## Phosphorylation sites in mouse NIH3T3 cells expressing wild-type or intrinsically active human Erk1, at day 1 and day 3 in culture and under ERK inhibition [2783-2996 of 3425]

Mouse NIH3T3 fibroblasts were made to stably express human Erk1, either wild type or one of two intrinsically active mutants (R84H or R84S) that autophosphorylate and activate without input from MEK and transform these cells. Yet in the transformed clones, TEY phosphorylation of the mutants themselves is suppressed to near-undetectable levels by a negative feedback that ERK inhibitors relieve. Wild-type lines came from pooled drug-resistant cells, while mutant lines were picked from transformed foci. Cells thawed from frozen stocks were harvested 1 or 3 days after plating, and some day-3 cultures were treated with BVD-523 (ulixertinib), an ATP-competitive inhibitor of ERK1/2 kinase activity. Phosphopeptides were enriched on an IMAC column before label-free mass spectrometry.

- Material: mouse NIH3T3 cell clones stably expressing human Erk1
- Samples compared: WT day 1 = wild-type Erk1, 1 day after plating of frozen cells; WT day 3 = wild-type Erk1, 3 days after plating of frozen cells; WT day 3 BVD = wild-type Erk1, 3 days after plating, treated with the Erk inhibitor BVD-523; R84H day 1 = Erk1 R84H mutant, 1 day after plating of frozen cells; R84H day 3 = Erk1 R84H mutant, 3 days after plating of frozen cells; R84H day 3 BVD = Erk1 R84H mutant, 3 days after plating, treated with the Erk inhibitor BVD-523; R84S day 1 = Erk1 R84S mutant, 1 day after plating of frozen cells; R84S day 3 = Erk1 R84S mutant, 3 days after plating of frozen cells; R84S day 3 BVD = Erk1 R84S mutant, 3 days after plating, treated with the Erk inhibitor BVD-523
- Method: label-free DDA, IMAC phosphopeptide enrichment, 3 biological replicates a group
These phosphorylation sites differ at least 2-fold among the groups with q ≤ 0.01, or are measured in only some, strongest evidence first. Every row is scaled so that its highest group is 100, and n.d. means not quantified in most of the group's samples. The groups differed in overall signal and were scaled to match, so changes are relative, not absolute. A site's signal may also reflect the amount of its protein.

gene,site,accession,name,WT day 1,WT day 3,WT day 3 BVD,R84H day 1,R84H day 3,R84H day 3 BVD,R84S day 1,R84S day 3,R84S day 3 BVD
Kif1b,S1454,Q60575,Kinesin-like protein KIF1B,56,44,100,41,60,90,45,46,53
Myh10,S1956,Q61879,Myosin-10,68,69,92,43,96,100,48,58,84
Slc16a1,S491,P53986,Monocarboxylate transporter 1,69,94,69,38,75,76,50,100,79
Add1,S724,Q9QYC0,Alpha-adducin,79,100,50,69,47,48,70,93,47
Phc3,S269,Q8CHP6,Polyhomeotic-like protein 3,58,66,100,41,51,58,47,41,45
Nav3,S1192,Q80TN7,Neuron navigator 3,73,45,n.d.,100,68,66,85,45,52
Ppfibp1,S753,Q8C8U0,Liprin-beta-1,38,72,62,42,100,n.d.,50,59,n.d.
Wwc2,S1017,Q6NXJ0,Protein WWC2,74,100,75,93,44,64,85,79,53
Ranbp2,T2342,Q9ERU9,E3 SUMO-protein ligase RanBP2,42,100,n.d.,n.d.,n.d.,n.d.,n.d.,n.d.,n.d.
Filip1l,S1033,Q6P6L0,Filamin A-interacting protein 1-like,61,28,n.d.,58,47,n.d.,100,54,n.d.
Pom121,S99,Q8K3Z9,Nuclear envelope pore membrane protein POM 121,100,n.d.,n.d.,n.d.,n.d.,50,82,n.d.,38
Xrn2,S678,Q9DBR1,5'-3' exoribonuclease 2,42,40,52,63,96,91,81,100,88
Gpatch8,S648,A2A6A1,G patch domain-containing protein 8,n.d.,67,100,59,51,86,46,50,57
L3mbtl2,S67,P59178,Lethal(3)malignant brain tumor-like protein 2,91,51,n.d.,86,42,n.d.,100,69,41
Tjp1,Y132,P39447,Tight junction protein 1,22,100,95,30,67,17,n.d.,n.d.,n.d.
Lmna,S611,P48678,Prelamin-A/C,100,77,n.d.,80,45,47,75,n.d.,n.d.
Jade3,S578,Q6IE82,Protein Jade-3,43,53,66,61,100,83,56,75,91
Mrto4,S229 and/or S233,Q9D0I8,mRNA turnover protein 4 homolog,n.d.,43,n.d.,n.d.,84,50,n.d.,n.d.,100
Tox4,T176,Q8BU11,TOX high mobility group box family member 4,n.d.,n.d.,21,54,n.d.,100,n.d.,31,77
Nav1,S1263,Q8CH77,Neuron navigator 1,81,n.d.,n.d.,100,n.d.,n.d.,74,39,n.d.
Acy3,S7,Q91XE4,N-acyl-aromatic-L-amino acid amidohydrolase (carboxylate-forming),45,65,100,49,73,77,49,75,74
Svil,S227,Q8K4L3,Supervillin,86,93,58,77,66,44,100,53,44
Dcaf10,S67,A2AKB9,DDB1- and CUL4-associated factor 10,51,42,70,54,69,80,60,100,93
Sash1,S241,P59808,SAM and SH3 domain-containing protein 1,39,43,69,50,72,100,47,46,70
Fchsd2,S681,Q3USJ8,F-BAR and double SH3 domains protein 2,100,41,n.d.,52,n.d.,n.d.,79,29,n.d.
Ncor2,S747,Q9WU42,Nuclear receptor corepressor 2,31,49,n.d.,n.d.,85,23,n.d.,55,100
Map3k3,S355,Q61084,Mitogen-activated protein kinase kinase kinase 3,94,100,68,n.d.,58,64,86,61,43
Cobll1,S1044,Q3UMF0,Cordon-bleu protein-like 1,74,76,60,39,73,71,100,75,97
Add1,T610,Q9QYC0,Alpha-adducin,91,100,57,48,94,53,68,93,54
Svil,S248,Q8K4L3,Supervillin,83,n.d.,n.d.,100,42,n.d.,81,n.d.,40
Rere,S642,Q80TZ9,Arginine-glutamic acid dipeptide repeats protein,72,43,41,100,82,72,85,86,77
Arhgap12,S584,Q8C0D4,Rho GTPase-activating protein 12,75,100,69,40,71,51,81,85,n.d.
Nucb2,S89,P81117,Nucleobindin-2,100,64,89,n.d.,n.d.,n.d.,46,n.d.,n.d.
Stx4,S117,P70452,Syntaxin-4,46,49,47,63,84,100,57,68,66
Cep170,S1102,Q6A065,Centrosomal protein of 170 kDa,84,69,44,100,42,57,69,79,53
Mki67,S2649,E9PVX6,Proliferation marker protein Ki-67,100,52,41,96,59,55,71,83,61
Ranbp3,S463,Q9CT10,Ran-binding protein 3,62,55,89,42,78,85,50,78,100
Snx9,S175,Q91VH2,Sorting nexin-9,76,74,41,100,44,42,96,51,41
Tcea1,S100,P10711,Transcription elongation factor A protein 1,57,63,87,58,85,100,47,62,82
Plec,T4037,Q9QXS1,Plectin,63,100,43,66,56,53,72,99,42
Trappc6a,S159,Q78XR0,Trafficking protein particle complex subunit 6A,n.d.,n.d.,n.d.,57,47,41,100,62,53
Cttn,S11,Q60598,Src substrate cortactin,30,100,n.d.,59,n.d.,n.d.,n.d.,n.d.,n.d.
Atxn2l,S109,Q7TQH0,Ataxin-2-like protein,64,99,49,80,92,68,90,100,83
Ubqln2,S25,Q9QZM0,Ubiquilin-2,55,78,87,46,78,96,51,87,100
Set,S62,Q9EQU5,Protein SET,41,n.d.,67,88,n.d.,100,n.d.,55,78
Spart,S126,Q8R1X6,Spartin,70,85,100,42,65,57,52,81,87
Casp12,S104,O08736,Caspase-12,44,48,59,78,100,94,55,44,55
Sec62,T158,Q8BU14,Translocation protein SEC62,79,70,69,100,50,44,90,48,41
Fgd1,S714,P52734,"FYVE, RhoGEF and PH domain-containing protein 1",n.d.,62,n.d.,45,n.d.,n.d.,100,n.d.,n.d.
Polr2a,S1878,P08775,DNA-directed RNA polymerase II subunit RPB1,75,88,n.d.,n.d.,n.d.,46,100,83,34
Osbpl3,S250,Q9DBS9,Oxysterol-binding protein-related protein 3,39,n.d.,n.d.,92,76,100,56,95,93
Smarca2,S1515,Q6DIC0,SWI/SNF-related matrix-associated actin-dependent regulator of chromatin subfamily A member 2,52,96,27,n.d.,70,100,43,96,98
Tnks1bp1,S1136,P58871,182 kDa tankyrase-1-binding protein,100,49,73,90,48,53,80,58,56
Macroh2a1,T129,Q9QZQ8,Core histone macro-H2A.1,100,n.d.,n.d.,82,44,39,92,50,45
Pinx1,T228,Q9CZX5,PIN2/TERF1-interacting telomerase inhibitor 1,100,61,40,68,46,45,96,90,51
Hirip3,S564,Q8BLH7,HIRA-interacting protein 3,51,42,47,77,80,77,72,79,100
Mki67,S2333,E9PVX6,Proliferation marker protein Ki-67,73,43,45,100,54,59,100,78,69
Sufu,S346,Q9Z0P7,Suppressor of fused homolog,55,81,100,56,82,49,53,77,68
Map1b,S1775,P14873,Microtubule-associated protein 1B,47,47,73,43,69,73,56,63,100
Sfr1,S67,Q8BP27,Swi5-dependent recombination DNA repair protein 1 homolog,65,50,71,70,79,94,61,81,100
Pear1,S951,Q8VIK5,Platelet endothelial aggregation receptor 1,100,49,49,74,48,51,80,51,40
Hdgf,S165,P51859,Hepatoma-derived growth factor,46,55,79,55,78,100,52,70,91
Septin9,S30,Q80UG5,Septin-9,69,95,63,69,99,96,45,100,87
Rad9a,S373,Q9Z0F6,Cell cycle checkpoint control protein RAD9A,n.d.,45,100,n.d.,79,n.d.,n.d.,n.d.,86
Tbc1d4,S348,Q8BYJ6,TBC1 domain family member 4,99,100,n.d.,86,n.d.,n.d.,59,61,n.d.
Srgap2,S990,Q91Z67,SLIT-ROBO Rho GTPase-activating protein 2,82,n.d.,n.d.,n.d.,40,n.d.,100,n.d.,n.d.
Kdm4c,S395,Q8VCD7,Lysine-specific demethylase 4C,45,84,100,64,93,74,46,75,94
Ep400,S923,Q8CHI8,E1A-binding protein p400,47,45,74,68,100,68,47,73,63
Prpf40a,T928,Q9R1C7,Pre-mRNA-processing factor 40 homolog A,n.d.,25,n.d.,n.d.,49,41,21,21,100
Pdap1,S63,Q3UHX2,28 kDa heat- and acid-stable phosphoprotein,45,72,83,41,76,92,50,65,100
Ctr9,S941,Q62018,RNA polymerase-associated protein CTR9 homolog,57,71,84,50,100,89,54,57,93
Clasrp,S294,Q8CFC7,CLK4-associating serine/arginine rich protein,46,68,60,67,98,85,45,78,100
Tmpo,S364,Q61033,"Lamina-associated polypeptide 2, isoforms alpha/zeta",n.d.,n.d.,n.d.,n.d.,n.d.,33,n.d.,n.d.,100
Mcm10,S656,Q0VBD2,Protein MCM10 homolog,90,n.d.,n.d.,n.d.,n.d.,n.d.,100,43,46
Erf,S446,P70459,ETS domain-containing transcription factor ERF,n.d.,45,55,n.d.,100,69,n.d.,42,29
Syne2,S6348,Q6ZWQ0,Nesprin-2,42,49,n.d.,63,100,92,54,80,69
Pi4kb,S428,Q8BKC8,Phosphatidylinositol 4-kinase beta,58,61,78,100,61,40,65,51,51
Bag3,T560,Q9JLV1,BAG family molecular chaperone regulator 3,79,n.d.,100,70,n.d.,n.d.,59,74,n.d.
Irs1,S265,P35569,Insulin receptor substrate 1,78,72,n.d.,100,n.d.,n.d.,46,40,n.d.
Jmy,S108,Q9QXM1,Junction-mediating and -regulatory protein,55,44,52,100,40,n.d.,49,n.d.,n.d.
Lemd2,S507,Q6DVA0,LEM domain-containing protein 2,100,73,89,86,50,49,71,58,42
Reep4,S152,Q8K072,Receptor expression-enhancing protein 4,56,79,57,53,61,66,46,100,43
Knop1,S261,Q9Z2Q2,Lysine-rich nucleolar protein 1,100,57,59,80,41,50,76,77,52
Tanc2,S1462,A2A690,Protein TANC2,78,51,n.d.,100,49,n.d.,92,49,n.d.
Zfhx3,S2237,Q61329,Zinc finger homeobox protein 3,n.d.,55,40,n.d.,77,100,42,76,72
Lig3,S211,P97386,DNA ligase 3,100,48,n.d.,90,58,53,91,73,70
Pde4a,S204,O89084,"3',5'-cyclic-AMP phosphodiesterase 4A",92,59,65,77,50,41,100,53,50
Nup107,S87,Q8BH74,Nuclear pore complex protein Nup107,n.d.,55,46,n.d.,43,36,100,61,42
Slain2,S324,Q8CI08,SLAIN motif-containing protein 2,39,100,n.d.,63,n.d.,25,64,n.d.,28
Ctnnb1,S552,Q02248,Catenin beta-1,100,91,94,81,81,49,87,72,42
Usp10,S359,P52479,Ubiquitin carboxyl-terminal hydrolase 10,64,65,100,81,69,68,61,40,59
Ptpn12,S673,P35831,Tyrosine-protein phosphatase non-receptor type 12,72,67,72,42,43,n.d.,100,65,83
Map4,S617,P27546,Microtubule-associated protein 4,79,100,97,44,56,72,55,72,69
Ncor1,S224,Q60974,Nuclear receptor corepressor 1,43,56,n.d.,52,87,100,49,56,80
Ints10,S231,Q8K2A7,Integrator complex subunit 10,100,54,n.d.,87,69,45,88,69,52
Cbr3,S30,Q8K354,Carbonyl reductase [NADPH] 3,49,41,69,46,100,67,46,64,58
Srrm2,T955,Q8BTI8,Serine/arginine repetitive matrix protein 2,95,68,70,100,53,67,95,87,47
Adnp,S98,Q9Z103,Activity-dependent neuroprotector homeobox protein,100,49,n.d.,45,85,82,44,70,76
Iws1,S366,Q8C1D8,Protein IWS1 homolog,48,42,68,49,85,80,54,55,100
Mcm6,S689,P97311,DNA replication licensing factor MCM6,67,41,66,47,50,100,48,57,68
Cry2,S557,Q9R194,Cryptochrome-2,44,75,100,62,67,80,41,59,81
Map1b,S1621,P14873,Microtubule-associated protein 1B,80,49,54,82,59,48,100,54,69
Bicd2,S817,Q921C5,Protein bicaudal D homolog 2,100,71,81,79,45,56,81,65,56
Trappc9,S953,Q3U0M1,Trafficking protein particle complex subunit 9,46,68,100,46,49,60,49,50,67
Blvra,S229,Q9CY64,Biliverdin reductase A,61,57,100,59,61,44,66,41,44
Map4k4,S629,P97820,Mitogen-activated protein kinase kinase kinase kinase 4,58,45,49,100,62,81,62,58,54
Eloa,S82,Q8CB77,Elongin-A,43,71,80,62,76,100,46,72,93
Prpf3,S619,Q922U1,U4/U6 small nuclear ribonucleoprotein Prp3,43,59,88,48,79,100,51,63,77
Mical3,S1695,Q8CJ19,[F-actin]-monooxygenase MICAL3,100,47,48,91,53,50,88,83,72
Bicra,S1427,F8VPZ9,BRD4-interacting chromatin-remodeling complex-associated protein,50,66,100,49,69,74,42,65,63
Mki67,S2780,E9PVX6,Proliferation marker protein Ki-67,88,45,n.d.,87,n.d.,n.d.,100,73,n.d.
Ubr1,S15,O70481,E3 ubiquitin-protein ligase UBR1,66,65,100,47,59,69,44,60,75
Pak2,S2,Q8CIN4,Serine/threonine-protein kinase PAK 2,63,44,55,64,66,100,59,58,82
Phf2,S899,Q9WTU0,Lysine-specific demethylase PHF2,84,57,n.d.,89,47,42,100,67,41
Rbm5,S78,Q91YE7,RNA-binding protein 5,46,69,61,54,93,100,56,79,97
Rnf217,S27,D3YYI7,E3 ubiquitin-protein ligase RNF217,68,59,42,100,41,53,78,60,50
Stk39,S397,Q9Z1W9,STE20/SPS1-related proline-alanine-rich protein kinase,41,52,56,65,97,95,68,66,100
Slc6a15,S29,Q8BG16,Sodium-dependent neutral amino acid transporter B(0)AT2,44,67,58,42,100,91,44,76,49
Slc3a2,S58,P10852,Amino acid transporter heavy chain SLC3A2,100,67,87,56,79,61,58,45,49
Stx17,S2,Q9D0I4,Syntaxin-17,71,64,69,100,44,52,79,62,43
Ncor2,S955,Q9WU42,Nuclear receptor corepressor 2,100,64,46,99,52,50,n.d.,88,60
Vamp5,S41,Q9Z2P8,Vesicle-associated membrane protein 5,85,100,n.d.,n.d.,45,44,n.d.,56,n.d.
Atrx,S1339,Q61687,Transcriptional regulator ATRX,54,74,100,46,86,98,54,69,78
Snx17,S421,Q8BVL3,Sorting nexin-17,100,n.d.,48,n.d.,60,61,n.d.,47,50
Atrx,S626,Q61687,Transcriptional regulator ATRX,67,74,72,51,100,51,73,81,45
Dock7,S180,Q8R1A4,Dedicator of cytokinesis protein 7,91,80,62,100,43,52,92,79,44
Il16,S557,O54824,Pro-interleukin-16,n.d.,n.d.,n.d.,44,100,56,40,n.d.,n.d.
Atg4b,S383,Q8BGE6,Cysteine protease ATG4B,42,n.d.,68,32,100,n.d.,n.d.,n.d.,40
Dtnb,S394,O70585,Dystrobrevin beta,97,43,45,96,61,63,100,55,45
Map1b,S1395,P14873,Microtubule-associated protein 1B,33,46,100,n.d.,18,97,23,76,95
Tbc1d2b,S959,Q3U0J8,TBC1 domain family member 2B,46,55,97,58,73,100,47,64,72
Ppp1r12c,S647,Q3UMT1,Protein phosphatase 1 regulatory subunit 12C,100,97,n.d.,n.d.,56,38,n.d.,n.d.,95
Set,S30,Q9EQU5,Protein SET,83,46,60,83,73,89,85,72,100
Abl2,S936,Q4JIM5,Tyrosine-protein kinase ABL2,100,62,43,52,47,45,75,45,43
Ralbp1,S34,Q62172,RalA-binding protein 1,63,n.d.,n.d.,100,n.d.,42,87,55,51
Fsaf1,S7,Q8CIL4,40S small subunit processome assembly factor 1,n.d.,20,n.d.,35,20,100,n.d.,n.d.,73
Heatr6,S23,Q6P1G0,HEAT repeat-containing protein 6,56,56,100,44,63,62,54,62,75
Stag1,S20 and/or S24,Q9D3E6,Cohesin subunit SA-1,n.d.,29,n.d.,n.d.,n.d.,80,n.d.,53,100
Tbc1d1,S521,Q60949,TBC1 domain family member 1,65,100,n.d.,50,n.d.,n.d.,n.d.,76,n.d.
Tbx3,S705,P70324,T-box transcription factor TBX3,61,42,57,57,69,100,53,56,60
Srrm2,T973,Q8BTI8,Serine/arginine repetitive matrix protein 2,100,44,44,80,51,66,69,70,60
Uba2,S548,Q9Z1F9,SUMO-activating enzyme subunit 2,49,66,84,51,86,100,57,58,77
Sipa1l1,S1528,Q8C0T5,Signal-induced proliferation-associated 1-like protein 1,79,100,68,59,50,47,69,69,45
Snai1,S92,Q02085,Zinc finger protein SNAI1,47,58,66,54,100,94,44,74,72
Ddx24,S170,Q9ESV0,ATP-dependent RNA helicase DDX24,100,42,n.d.,94,53,n.d.,n.d.,n.d.,61
Stard13,S411,Q923Q2,StAR-related lipid transfer protein 13,62,100,93,44,54,47,61,69,72
Lmna,S633,P48678,Prelamin-A/C,n.d.,n.d.,100,68,65,n.d.,21,n.d.,65
Map1a,S1648,Q9QYR6,Microtubule-associated protein 1A,100,72,48,79,73,61,96,52,72
Cct2,S260,P80314,T-complex protein 1 subunit beta,92,100,n.d.,n.d.,n.d.,n.d.,75,44,n.d.
Hook3,S238,Q8BUK6,Protein Hook homolog 3,72,46,42,59,59,57,100,97,59
Prrx1,T71,P63013,Paired mesoderm homeobox protein 1,24,n.d.,n.d.,n.d.,73,33,24,80,100
Thrap3,S559,Q569Z6,Thyroid hormone receptor-associated protein 3,45,100,n.d.,n.d.,n.d.,n.d.,87,n.d.,n.d.
Srsf2,S191,Q62093,Serine/arginine-rich splicing factor 2,50,48,100,59,68,99,56,44,74
Usp10,S570,P52479,Ubiquitin carboxyl-terminal hydrolase 10,47,71,66,83,100,94,66,71,83
Eif4enif1,S344,Q9EST3,Eukaryotic translation initiation factor 4E transporter,96,100,54,84,61,45,93,93,48
Luc7l,S363,Q9CYI4,Putative RNA-binding protein Luc7-like 1,70,98,97,59,80,77,49,100,97
Aldoa,S39,P05064,Fructose-bisphosphate aldolase A,54,49,82,84,82,100,50,51,85
Wdr59,S768,Q8C0M0,GATOR2 complex protein WDR59,20,34,n.d.,100,n.d.,n.d.,35,n.d.,n.d.
Map1b,S1151,P14873,Microtubule-associated protein 1B,52,58,81,44,76,69,69,79,100
Ppp1r18,S194,Q8BQ30,Phostensin,72,50,49,100,97,72,85,69,93
Arhgef12,S41,Q8R4H2,Rho guanine nucleotide exchange factor 12,54,79,n.d.,68,66,n.d.,52,100,33
Raver1,S626,Q9CW46,Ribonucleoprotein PTB-binding 1,63,43,n.d.,100,52,51,85,64,52
Supt5h,S36,O55201,Transcription elongation factor SPT5,53,47,81,60,100,93,62,45,78
Plec,S728,Q9QXS1,Plectin,64,63,45,75,76,69,100,92,77
Rere,S53 and/or S56,Q80TZ9,Arginine-glutamic acid dipeptide repeats protein,49,63,63,69,99,100,49,80,98
Med26,S435,Q7TN02,Mediator of RNA polymerase II transcription subunit 26,74,68,72,100,58,60,79,65,43
Prune2,S1518,Q52KR3,Protein prune homolog 2,94,80,83,46,100,62,79,79,84
Bud13,S122,Q8R149,BUD13 homolog,100,n.d.,n.d.,86,n.d.,53,n.d.,n.d.,44
Lpar1,S347,P61793,Lysophosphatidic acid receptor 1,n.d.,24,30,34,68,100,66,47,62
Jpt1,T54,P97825,Jupiter microtubule associated homolog 1,95,70,60,94,44,n.d.,100,65,62
Erbin,S1125,Q80TH2,Erbin,46,96,n.d.,100,n.d.,n.d.,50,n.d.,n.d.
Sin3a,S861,Q60520,Paired amphipathic helix protein Sin3a,42,65,100,56,73,80,48,65,66
Plcg1,S1248,Q62077,"1-phosphatidylinositol 4,5-bisphosphate phosphodiesterase gamma-1",87,n.d.,86,76,67,59,n.d.,100,46
Pdap1,S60,Q3UHX2,28 kDa heat- and acid-stable phosphoprotein,46,73,91,43,77,91,51,65,100
Hexim2,S177,Q3TVI4,Protein HEXIM2,n.d.,84,n.d.,n.d.,63,100,36,82,80
Nfib,S312,P97863,Nuclear factor 1 B-type,90,48,52,85,45,52,100,65,52
Tcof1,S83,O08784,Treacle protein,35,23,n.d.,n.d.,28,51,n.d.,30,100
Znf148,S665,Q61624,Zinc finger protein 148,100,92,n.d.,82,n.d.,n.d.,63,46,n.d.
Mphosph10,S164,Q810V0,U3 small nucleolar ribonucleoprotein protein MPP10,n.d.,n.d.,13,n.d.,15,14,n.d.,27,100
Fkbp1a,S9,P26883,Peptidyl-prolyl cis-trans isomerase FKBP1A,52,64,83,45,67,99,57,59,100
Ncor1,S2134,Q60974,Nuclear receptor corepressor 1,48,47,65,70,80,100,54,55,74
Kars1,S393,Q99MN1,Lysine--tRNA ligase,47,47,74,63,91,100,55,63,64
Ube2t,S193,Q9CQ37,Ubiquitin-conjugating enzyme E2 T,96,45,45,100,67,82,96,72,70
Myadm,S22,O35682,Myeloid-associated differentiation marker,100,n.d.,n.d.,84,45,93,n.d.,47,n.d.
Bclaf1,S183,Q8K019,Bcl-2-associated transcription factor 1,73,45,70,100,94,90,82,67,93
Cast,S219,P51125,Calpastatin,89,50,57,88,48,58,100,66,49
Supt6h,S2,Q62383,Transcription elongation factor SPT6,n.d.,n.d.,37,n.d.,69,73,n.d.,33,100
Foxj2,S164,Q9ES18,Forkhead box protein J2,56,80,n.d.,76,96,100,44,n.d.,90
Men1,S544,O88559,Menin,46,61,81,62,100,93,51,90,84
Eno1,S254,P17182,Alpha-enolase,n.d.,n.d.,43,100,96,72,53,60,86
Dlgap5,S70,Q8K4R9,Disks large-associated protein 5,99,50,75,67,58,66,61,81,100
Oxr1,S488,Q4KMM3,Oxidation resistance protein 1,63,86,100,48,58,68,50,66,87
Rpl18a,S123,P62717,Large ribosomal subunit protein eL20,46,47,66,44,74,76,67,55,100
Stk3,S391,Q9JI10,Serine/threonine-protein kinase 3,n.d.,42,n.d.,n.d.,54,33,100,n.d.,49
Tcof1,S158,O08784,Treacle protein,n.d.,n.d.,100,n.d.,n.d.,44,n.d.,n.d.,53
Nrdc,S85,Q8BHG1,Nardilysin,61,58,85,55,77,100,46,57,93
Rnps1,S155 and/or S157,Q99M28,RNA-binding protein with serine-rich domain 1,33,47,100,n.d.,58,60,46,56,50
Ppp1r12a,S299,Q9DBR7,Protein phosphatase 1 regulatory subunit 12A,99,83,86,100,54,44,99,63,60
Tmem87a,S540,Q8BXN9,Transmembrane protein 87A,n.d.,19,n.d.,n.d.,n.d.,100,n.d.,35,n.d.
Arl13b,S328,Q640N2,ADP-ribosylation factor-like protein 13B,53,61,69,47,76,85,51,100,88
Ehd2,S470,Q8BH64,EH domain-containing protein 2,49,58,n.d.,55,90,81,78,91,100
Map3k8,S141,Q07174,Mitogen-activated protein kinase kinase kinase 8,55,61,89,44,82,91,48,62,100
Pds5b,S1356,Q4VA53,Sister chromatid cohesion protein PDS5 homolog B,51,76,100,61,82,94,50,81,91
Baz1a,S1416,O88379,Bromodomain adjacent to zinc finger domain protein 1A,97,65,89,n.d.,47,62,100,45,n.d.
Sorbs3,S594,Q9R1Z8,Vinexin,51,n.d.,n.d.,33,n.d.,n.d.,100,87,n.d.
Tra2b,S85,P62996,Transformer-2 protein homolog beta,52,n.d.,49,100,72,22,75,18,73
Pcnt,S1437,P48725,Pericentrin,53,94,61,55,92,73,46,82,100
Irf2bp2,S250,E9Q1P8,Interferon regulatory factor 2-binding protein 2,44,60,65,69,100,98,48,70,59
Cops3,S423,O88543,COP9 signalosome complex subunit 3,61,70,96,61,84,100,47,82,97
Birc6,S2978,O88738,Dual E2 ubiquitin-conjugating enzyme/E3 ubiquitin-protein ligase BIRC6,84,61,100,49,52,72,44,52,59
Ncor2,S743,Q9WU42,Nuclear receptor corepressor 2,n.d.,32,n.d.,18,35,36,n.d.,18,100
Rbmxl1,S88,Q91VM5,"RNA binding motif protein, X-linked-like-1",46,55,80,54,93,100,45,81,58
Sf3b1,S488,Q99NB9,Splicing factor 3B subunit 1,n.d.,40,n.d.,52,n.d.,68,100,n.d.,76
Slc45a4,S41,Q0P5V9,Solute carrier family 45 member 4,46,53,51,n.d.,100,95,n.d.,85,n.d.